Title: Plasma sphingolipids in Beagle dogs before and after short-term prednisolone or long-term tetracosactide

Beagle dogs gave fasting plasma samples before and after glucocorticoid excess. In one arm the excess came from three days of oral prednisolone, a synthetic glucocorticoid. In the other it came from 25 weeks of infused tetracosactide, a synthetic ACTH fragment that stimulates the adrenal cortex to secrete cortisol. Ceramides, sphingomyelins, hexosyl- and lactosylceramides and GM3 gangliosides were measured by targeted LC-MS/MS.

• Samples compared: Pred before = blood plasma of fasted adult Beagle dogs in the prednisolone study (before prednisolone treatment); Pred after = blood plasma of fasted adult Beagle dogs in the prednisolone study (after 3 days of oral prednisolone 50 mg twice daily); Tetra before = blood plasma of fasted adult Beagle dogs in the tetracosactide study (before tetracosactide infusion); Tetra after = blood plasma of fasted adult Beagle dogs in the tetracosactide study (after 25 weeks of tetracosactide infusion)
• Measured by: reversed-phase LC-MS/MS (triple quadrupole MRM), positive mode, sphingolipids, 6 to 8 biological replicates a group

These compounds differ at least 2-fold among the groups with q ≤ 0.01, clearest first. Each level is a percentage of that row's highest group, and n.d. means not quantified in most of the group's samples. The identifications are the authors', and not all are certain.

{"name": "GlcCer 18:1;O2/18:0", "Pred before": 37, "Pred after": 79, "Tetra before": 24, "Tetra after": 100}
{"name": "GM3 18:2;O2/18:0", "Pred before": 99, "Pred after": 58, "Tetra before": 100, "Tetra after": 25}
{"name": "GlcCer 18:1;O2/22:0", "Pred before": 52, "Pred after": 100, "Tetra before": 27, "Tetra after": 52}
{"name": "GlcCer 18:1;O2/23:0", "Pred before": 46, "Pred after": 100, "Tetra before": 37, "Tetra after": 66}
{"name": "Cer 18:1;O2/18:0", "Pred before": 37, "Pred after": 53, "Tetra before": 26, "Tetra after": 100}
{"name": "GlcCer 18:1;O2/25:0", "Pred before": 54, "Pred after": 100, "Tetra before": 35, "Tetra after": 69}
{"name": "GlcCer 18:1;O2/24:0", "Pred before": 54, "Pred after": 100, "Tetra before": 36, "Tetra after": 59}
{"name": "Cer 16:1;O2/24:0", "Pred before": 100, "Pred after": 70, "Tetra before": 33, "Tetra after": 48}
{"name": "SM 39:1", "Pred before": 100, "Pred after": 75, "Tetra before": 47, "Tetra after": 39}
{"name": "HexCer 18:1;O2/16:0", "Pred before": 50, "Pred after": 100, "Tetra before": 50, "Tetra after": 84}
{"name": "GM3 18:1;O2/18:0", "Pred before": 100, "Pred after": 69, "Tetra before": 89, "Tetra after": 43}
{"name": "GlcCer 18:1;O2/24:1", "Pred before": 42, "Pred after": 100, "Tetra before": 48, "Tetra after": 58}
{"name": "GlcCer 18:1;O2/20:0", "Pred before": 51, "Pred after": 100, "Tetra before": 47, "Tetra after": 78}

Very-long-chain glucosylceramides (22:0 to 25:0) roughly double after prednisolone. Ceramide and glucosylceramide carrying an 18:0 chain are highest after long-term tetracosactide, while GM3 18:2;O2/18:0 drops to about a quarter in the same arm. The two arms used different dogs, so baseline differences between arms reflect separate animals.